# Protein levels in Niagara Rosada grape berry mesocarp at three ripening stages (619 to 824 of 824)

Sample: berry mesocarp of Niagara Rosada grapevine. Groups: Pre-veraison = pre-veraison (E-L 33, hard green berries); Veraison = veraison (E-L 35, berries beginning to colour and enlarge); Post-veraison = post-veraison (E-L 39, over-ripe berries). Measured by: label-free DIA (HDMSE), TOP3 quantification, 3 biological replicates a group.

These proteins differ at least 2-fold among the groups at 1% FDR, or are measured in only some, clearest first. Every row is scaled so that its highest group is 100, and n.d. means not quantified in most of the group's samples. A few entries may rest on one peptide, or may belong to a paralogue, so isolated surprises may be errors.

| gene name | description | Pre-veraison | Veraison | Post-veraison |
| --- | --- | --- | --- | --- |
| VIT_17s0000g10250 | PCI domain-containing protein | 100 | 40 | 42 |
| VIT_08s0007g01340 | PI31_Prot_N domain-containing protein | 42 | 100 | 95 |
| VIT_18s0001g07240 | 14_3_3 domain-containing protein | 44 | 85 | 100 |
| VIT_11s0037g00180 | CYTOSOL_AP domain-containing protein | 45 | 59 | 100 |
| VIT_08s0007g01980 | MPN domain-containing protein | 100 | 47 | 38 |
| VIT_16s0098g01200 | Probable 6-phosphogluconolactonase | 46 | 87 | 100 |
| VIT_04s0008g03620 | ER membrane protein complex subunit 1 | 100 | 47 | 37 |
| VIT_11s0052g00020 | Ubiquitin-specific protease family C19-related protein | 40 | 100 | 81 |
| VIT_00s0231g00070 | Cytochrome b561 and DOMON domain-containing protein | 37 | 100 | 65 |
| VIT_06s0004g01510 | Lipoxygenase | 81 | 100 | 35 |
| VIT_08s0007g03610 | Pyr_redox_2 domain-containing protein | 100 | 71 | 43 |
| VIT_14s0060g01920 | PUA domain-containing protein | 40 | 75 | 100 |
| VIT_17s0000g07330 | RRM domain-containing protein | 100 | 43 | 41 |
| VIT_01s0011g03690 | Usp domain-containing protein | 39 | 76 | 100 |
| VIT_08s0040g02330 | Elongation factor 1-alpha | 100 | 68 | 38 |
| VIT_03s0063g02100 | Dolichyl-diphosphooligosaccharide--protein glycosyltransferase 48 kDa subunit | 100 | 41 | 47 |
| VIT_08s0056g01570 | 5-methyltetrahydropteroyltriglutamate--homocysteine S-methyltransferase | 100 | 65 | 46 |
| VIT_10s0042g00800 | 26S proteasome non-ATPase regulatory subunit 1 homolog | 100 | 57 | 41 |
| VIT_19s0085g01150 | Isocitrate dehydrogenase | 100 | 51 | 44 |
| VIT_12s0055g01100 | 3-hydroxyacyl-[acyl-carrier-protein] dehydratase | 100 | 36 | 41 |
| VIT_09s0002g03250 | Profilin | 44 | 98 | 100 |
| VIT_14s0060g01280 | H(+)-exporting diphosphatase | 42 | 64 | 100 |
| VIT_08s0007g02350 | LEA_2 domain-containing protein | 43 | 100 | 92 |
| VIT_14s0108g01560 | Alpha-1,4 glucan phosphorylase | 100 | 62 | 39 |
| VIT_00s0301g00170 | PKS_ER domain-containing protein | 36 | 68 | 100 |
| VIT_12s0035g01900 | Pectinesterase | 27 | 100 | 64 |
| VIT_01s0011g03680 | Usp domain-containing protein | 35 | 80 | 100 |
| VIT_06s0004g04280 | ADF-H domain-containing protein | 44 | 76 | 100 |
| VIT_17s0000g00160 | Glycine--tRNA ligase | 73 | 100 | 42 |
| VIT_06s0061g00460 | Lactoylglutathione lyase | 100 | 40 | 49 |
| VIT_13s0019g00520 | Ras-related protein RABE1c | 100 | 59 | 44 |
| VIT_16s0050g01580 | Glycosyltransferase | 39 | 100 | 47 |
| VIT_06s0009g00260 | Serine/threonine-protein phosphatase | 100 | 44 | 35 |
| VIT_06s0004g04930 | Oxysterol-binding protein-related protein 3C | 42 | 91 | 100 |
| VIT_14s0066g00450 | Altered inheritance of mitochondria protein 32 | 100 | 41 | 42 |
| VIT_15s0021g02230 | T-complex protein 1 subunit alpha | 100 | 59 | 45 |
| VIT_10s0003g02760 | Coatomer subunit zeta | n.d. | 36 | 100 |
| VIT_04s0008g01430 | Aminopeptidase | 43 | 100 | 48 |
| VIT_08s0007g08690 | HP domain-containing protein | 100 | 58 | 42 |
| VIT_14s0060g02160 | ATP-dependent Clp protease proteolytic subunit | 100 | 74 | 37 |
| VIT_18s0041g01360 | Protein TIC 40, chloroplastic | 92 | 31 | 100 |
| VIT_10s0042g00070 | Proteasome subunit alpha type | 45 | 62 | 100 |
| VIT_10s0003g05320 | Tubulin beta chain | 45 | 96 | 100 |
| VIT_05s0051g00870 | Glutathione reductase | 46 | 100 | 82 |
| VIT_02s0025g00310 | S10_plectin domain-containing protein | 100 | 62 | 34 |
| VIT_18s0001g05180 | Fn3_like domain-containing protein | 100 | 98 | 49 |
| VIT_10s0116g00290 | SEP domain-containing protein | 37 | 80 | 100 |
| VIT_13s0156g00180 | Citrate synthase | 48 | 73 | 100 |
| VIT_15s0048g01750 | FAS1 domain-containing protein | 50 | 59 | 100 |
| VIT_04s0008g00760 | PITH domain-containing protein | 38 | 86 | 100 |
| VIT_15s0046g03030 | C2 domain-containing protein | 48 | 100 | 86 |
| VIT_07s0031g02480 | Beta-galactosidase | 45 | 100 | 78 |
| VIT_14s0030g01980 | Aldo_ket_red domain-containing protein | 40 | 76 | 100 |
| ACO3 | 1-aminocyclopropane-1-carboxylic acid oxidase 3 | 50 | 89 | 100 |
| VIT_13s0067g02990 | Superoxide dismutase | 50 | 45 | 100 |
| VIT_07s0005g03790 | Succinate--CoA ligase | 46 | 59 | 100 |
| VIT_07s0031g02350 | Auxilin-related protein 2 | 33 | 89 | 100 |
| VIT_01s0010g03600 | REF/SRPP-like protein | n.d. | 29 | 100 |
| VIT_01s0010g02750 | Lipoxygenase | 28 | 34 | 100 |
| VIT_16s0022g00680 | Monocopper oxidase-like protein SKS1 | 100 | 58 | 45 |
| VIT_14s0030g02180 | Epimerase domain-containing protein | 71 | 47 | 100 |
| VIT_04s0008g00640 | ENTH domain-containing protein | 100 | 67 | 39 |
| VIT_04s0008g06880 | ER membrane protein complex subunit 4 | 100 | 73 | 43 |
| VIT_00s2576g00010 | Phosphoenolpyruvate carboxykinase (ATP) | n.d. | 100 | 45 |
| VIT_11s0016g04920 | Uncharacterized protein | n.d. | 38 | 100 |
| VIT_19s0015g01760 | Photosystem I reaction center subunit V, chloroplastic | 100 | 97 | 37 |
| VIT_17s0000g07260 | X8 domain-containing protein | 100 | 44 | 49 |
| VIT_00s0203g00200 | Usp domain-containing protein | 41 | 70 | 100 |
| VIT_07s0005g04440 | Epimerase domain-containing protein | 100 | 72 | 36 |
| psbD | Photosystem II D2 protein | 90 | 100 | 43 |
| VIT_07s0191g00030 | Ras-related protein Rab11A | 100 | 67 | 34 |
| VIT_08s0040g03360 | ADF-H domain-containing protein | 45 | 73 | 100 |
| VIT_07s0141g00770 | Ras-related protein RABA5e | 100 | 53 | 42 |
| VIT_03s0063g02500 | C-CAP/cofactor C-like domain-containing protein | 47 | 87 | 100 |
| VIT_13s0156g00070 | RNA helicase | 100 | 75 | 46 |
| VIT_14s0030g00740 | Acyl carrier protein | 100 | 53 | 29 |
| VIT_06s0004g04800 | Triosephosphate isomerase, cytosolic | 35 | 69 | 100 |
| TMT2 | Putative tonoplastic monosaccharide transporter | 47 | 100 | 80 |
| VIT_10s0003g03070 | 3-oxoacyl-[acyl-carrier-protein] synthase | 100 | 47 | 46 |
| VIT_06s0004g05870 | Tubulin beta chain | 100 | 58 | 36 |
| VIT_18s0001g01430 | GFO_IDH_MocA domain-containing protein | 44 | 82 | 100 |
| VIT_03s0132g00200 | Methylmalonate-semialdehyde dehydrogenase (CoA acylating) | 49 | 75 | 100 |
| VIT_03s0038g03120 | Iso_dh domain-containing protein | 48 | 67 | 100 |
| VIT_10s0071g00840 | DUF6817 domain-containing protein | 47 | 100 | 45 |
| VIT_04s0023g03520 | Cold shock domain-containing protein 3 | 46 | 77 | 100 |
| VIT_16s0022g00670 | Beta-fructofuranosidase | 47 | 100 | 78 |
| VIT_08s0032g01020 | ML domain-containing protein | 91 | 41 | 100 |
| VIT_08s0040g00010 | Protein kinase domain-containing protein | 43 | 100 | 64 |
| VIT_14s0068g02030 | Mitochondrial import receptor subunit TOM20 | 100 | 64 | 49 |
| VIT_06s0009g02790 | Amidohydro-rel domain-containing protein | 49 | 100 | 64 |
| VIT_10s0003g03870 | Ornithine aminotransferase | 44 | 61 | 100 |
| psaA | Photosystem I P700 chlorophyll a apoprotein A1 | 100 | 43 | 42 |
| VIT_14s0036g00050 | DUF3700 domain-containing protein | 36 | 50 | 100 |
| VIT_00s0323g00080 | Elongation factor G, chloroplastic | 100 | 37 | 40 |
| VIT_08s0007g07220 | Ribosomal_S7 domain-containing protein | 100 | 54 | 49 |
| VIT_05s0020g02340 | Peptide-methionine (R)-S-oxide reductase | n.d. | 40 | 100 |
| VIT_07s0141g00390 | Glutathione reductase | 100 | 48 | n.d. |
| VIT_08s0056g00710 | HIT domain-containing protein | 34 | 36 | 100 |
| VIT_07s0005g00700 | AB hydrolase-1 domain-containing protein | n.d. | 44 | 100 |
| VIT_03s0038g01780 | Triosephosphate isomerase, chloroplastic | 100 | 43 | 63 |
| VIT_10s0003g01240 | 14_3_3 domain-containing protein | 100 | 65 | 34 |
| VIT_19s0177g00360 | Trafficking protein particle complex subunit | 42 | 65 | 100 |
| VIT_01s0011g03410 | Ubiquitin receptor RAD23 | 48 | 56 | 100 |
| VIT_17s0000g06580 | V-SNARE domain-containing protein | 36 | 54 | 100 |
| VIT_04s0008g02850 | Proteasome subunit beta | 40 | 55 | 100 |
| VIT_18s0001g00480 | CCT-beta | 100 | 50 | 45 |
| VIT_14s0060g02140 | Stress-related protein | 42 | 100 | 99 |
| VIT_07s0005g01390 | Calreticulin | 100 | 73 | 47 |
| VIT_13s0019g02050 | ATPase_AAA_core domain-containing protein | 100 | 40 | n.d. |
| VIT_07s0129g01090 | ADP-ribosylation factor | 99 | 45 | 100 |
| VIT_07s0151g01110 | Ribosome-recycling factor, chloroplastic | 100 | 42 | n.d. |
| VIT_14s0068g01260 | Mitochondrial phosphate carrier protein 3, mitochondrial | 79 | 100 | 47 |
| VIT_14s0066g01340 | Single-stranded DNA binding protein Ssb-like OB fold domain-containing protein | 81 | 100 | 36 |
| VIT_17s0000g05600 | (-)-isopiperitenol/(-)-carveol dehydrogenase, mitochondrial | n.d. | 100 | 49 |
| VIT_17s0000g09780 | Peptide-methionine (S)-S-oxide reductase | 47 | 80 | 100 |
| VIT_17s0000g01780 | Mitochondrial pyruvate carrier | 41 | 76 | 100 |
| VIT_01s0011g04990 | Protein groES | 34 | 76 | 100 |
| VIT_12s0035g00760 | ATP phosphoribosyltransferase | 100 | 41 | 70 |
| VIT_12s0134g00430 | Usp domain-containing protein | 48 | 78 | 100 |
| VIT_13s0064g01050 | ADP/ATP translocase | 35 | 35 | 100 |
| VIT_05s0020g01170 | TCTP domain-containing protein | 56 | 47 | 100 |
| VIT_10s0042g01220 | Protein-synthesizing GTPase | 100 | 73 | 34 |
| VIT_14s0108g01140 | GOLD domain-containing protein | 100 | 75 | 49 |
| VIT_04s0159g00040 | Glutathione S-transferase 3, mitochondrial | 45 | 79 | 100 |
| VIT_08s0056g01640 | 3-isopropylmalate dehydratase | 100 | 34 | 43 |
| VIT_12s0059g02150 | Aconitate hydratase | 50 | 67 | 100 |
| VIT_01s0011g06630 | Eukaryotic translation initiation factor 3 subunit I | 100 | 63 | 45 |
| GER6 | Germin-like protein | 100 | 37 | 41 |
| VIT_13s0067g03470 | GST N-terminal domain-containing protein | 37 | 54 | 100 |
| VIT_14s0171g00430 | Prohibitin | 100 | 42 | 94 |
| VIT_18s0041g00420 | CRAL-TRIO domain-containing protein | 100 | 41 | 53 |
| VIT_10s0003g01610 | Ras-related protein RIC2 | 100 | 50 | 60 |
| VIT_10s0116g01610 | L-ascorbate oxidase-like | 54 | 41 | 100 |
| VIT_07s0005g03640 | Dolichyl-diphosphooligosaccharide--protein glycosyltransferase subunit 2 | 100 | 96 | 48 |
| VIT_19s0085g00380 | Phosphoglycerate kinase | 100 | 47 | 59 |
| VIT_14s0108g00510 | NAP1-related protein 2 | 87 | 47 | 100 |
| VIT_06s0004g04570 | Actin | 100 | 47 | 83 |
| VIT_02s0025g00270 | Mitogen-activated protein kinase | 87 | 100 | 47 |
| VIT_15s0021g01660 | Plasma membrane ATPase | 44 | 100 | 58 |
| VIT_12s0059g02370 | SUI1 domain-containing protein | 41 | 53 | 100 |
| VIT_17s0000g03280 | AAI domain-containing protein | n.d. | 100 | 47 |
| VIT_17s0000g09870 | MI domain-containing protein | 40 | 96 | 100 |
| VIT_04s0023g01300 | Xaa-Pro aminopeptidase | 41 | 100 | 64 |
| VIT_09s0018g01920 | Exo84_C domain-containing protein | 100 | 66 | 41 |
| VIT_18s0001g13430 | Coatomer subunit alpha | 100 | 67 | 47 |
| VIT_12s0059g01060 | Fatty acid hydroperoxide lyase 1 | 47 | 100 | 48 |
| VIT_08s0007g06060 | Glucan endo-1,3-beta-D-glucosidase | 52 | 38 | 100 |
| VIT_15s0021g00570 | Acyl carrier protein | 69 | 41 | 100 |
| VIT_11s0037g00080 | 40S ribosomal protein S12 | 100 | 47 | 81 |
| VIT_09s0002g04680 | Heat shock 70 kDa protein 14 | 100 | 86 | 45 |
| VIT_04s0008g00820 | K Homology domain-containing protein | 100 | 50 | 48 |
| VIT_15s0045g00540 | Protein transport protein SEC23 | 100 | 91 | 45 |
| VIT_01s0010g03790 | NTF2 domain-containing protein | 37 | 55 | 100 |
| VIT_14s0068g01760 | Uncharacterized protein | n.d. | 53 | 100 |
| VIT_08s0007g00120 | UBC core domain-containing protein | 41 | 100 | 96 |
| VIT_04s0044g00250 | Cysteine synthase | 48 | 87 | 100 |
| VIT_11s0065g00320 | Proteasome subunit beta | 38 | 71 | 100 |
| VIT_04s0008g01550 | SHSP domain-containing protein | 100 | 47 | 77 |
| VIT_13s0067g00550 | Clathrin light chain | 100 | 87 | 46 |
| VIT_11s0118g00350 | H(+)-exporting diphosphatase | 100 | 66 | 44 |
| VIT_14s0030g01820 | ER membrane protein complex subunit 2 | 100 | 69 | 39 |
| VIT_14s0068g01280 | V-type proton ATPase subunit C | 53 | 45 | 100 |
| VIT_00s0868g00020 | Histone H2A | 100 | 60 | 50 |
| VIT_04s0069g00860 | Sarcosine oxidase | 43 | 69 | 100 |
| VIT_02s0025g04210 | UDP-glucose 4-epimerase | 44 | 77 | 100 |
| VIT_08s0007g02760 | M20_dimer domain-containing protein | 91 | 49 | 100 |
| VIT_15s0046g02010 | Mitogen-activated protein kinase | 49 | 79 | 100 |
| VIT_16s0050g01150 | HATPase_c domain-containing protein | 47 | 73 | 100 |
| VIT_04s0023g03620 | VWFA domain-containing protein | 46 | 96 | 100 |
| VIT_14s0068g01030 | Cytochrome b-c1 complex subunit Rieske, mitochondrial | 100 | 83 | 48 |
| VIT_18s0001g07690 | Uncharacterized protein | 100 | 48 | 55 |
| psaB | Photosystem I P700 chlorophyll a apoprotein A2 | 100 | 100 | 50 |
| VIT_18s0122g01320 | Catalase | 100 | 41 | 77 |
| VIT_06s0061g00670 | Short-chain dehydrogenase/reductase | 100 | 73 | 47 |
| VIT_07s0031g02030 | RRM domain-containing protein | 100 | 64 | 42 |
| VIT_18s0001g07230 | Protein CutA, chloroplastic | 42 | 85 | 100 |
| VIT_04s0079g00800 | DJ-1/PfpI domain-containing protein | 43 | 94 | 100 |
| VIT_01s0127g00810 | AP complex subunit sigma | 82 | 100 | 43 |
| VIT_06s0080g00550 | RNA helicase | 100 | 94 | 44 |
| VIT_03s0017g01060 | Peptidylprolyl isomerase | 46 | 51 | 100 |
| VIT_12s0057g01270 | AMP-binding domain-containing protein | 45 | 100 | 88 |
| VIT_11s0016g00830 | Methylthioribose-1-phosphate isomerase | 100 | 47 | 70 |
| VIT_00s0125g00280 | Photosystem I reaction center subunit III | 100 | 70 | 46 |
| VIT_09s0018g01180 | Hydroxyisourate hydrolase | 49 | 100 | 54 |
| VIT_07s0005g00030 | Glutathione transferase | 44 | 78 | 100 |
| VIT_13s0067g02950 | Macro domain-containing protein | 50 | 100 | 100 |
| VIT_14s0068g00220 | Eukaryotic translation initiation factor 3 subunit M | 72 | 50 | 100 |
| EIF6 | Eukaryotic translation initiation factor 6 | 50 | 69 | 100 |
| VIT_14s0068g00800 | t-SNARE coiled-coil homology domain-containing protein | 48 | 49 | 100 |
| VIT_18s0001g06060 | Glycosyltransferase N-terminal domain-containing protein | n.d. | 100 | 67 |
| VIT_06s0004g02560 | Kiwellin | n.d. | 74 | 100 |
| VIT_14s0081g00030 | Pathogenesis-related protein 4 | n.d. | 100 | 51 |
| VIT_14s0066g01210 | Carbonic anhydrase | n.d. | 80 | 100 |
| Chi4D | Class IV chitinase | n.d. | 87 | 100 |
| VIT_09s0018g01490 | Methanol O-anthraniloyltransferase | n.d. | 100 | 82 |
| psbA | Photosystem II protein D1 | 100 | 91 | n.d. |
| VIT_18s0001g11930 | Pathogenesis-related protein 5 | n.d. | 100 | 87 |
| VIT_19s0015g02680 | Glutathione transferase | n.d. | 100 | 95 |
| VIT_02s0025g04300 | Thaumatin-like protein | n.d. | 97 | 100 |
| VIT_13s0064g00440 | Methyltransferase | 100 | n.d. | n.d. |
| VIT_19s0014g03160 | NADPH-protochlorophyllide oxidoreductase | 100 | n.d. | n.d. |
| VIT_06s0004g08150 | Trans-cinnamate 4-monooxygenase | 100 | n.d. | n.d. |
| CHS | Chalcone synthase | 100 | n.d. | n.d. |
| VIT_00s0480g00060 | Tyrosinase_Cu-bd domain-containing protein | 100 | n.d. | n.d. |
| VIT_14s0036g00930 | Ubiquitin-like domain-containing protein | n.d. | n.d. | 100 |
| CHS3 | Chalcone synthase | 100 | n.d. | n.d. |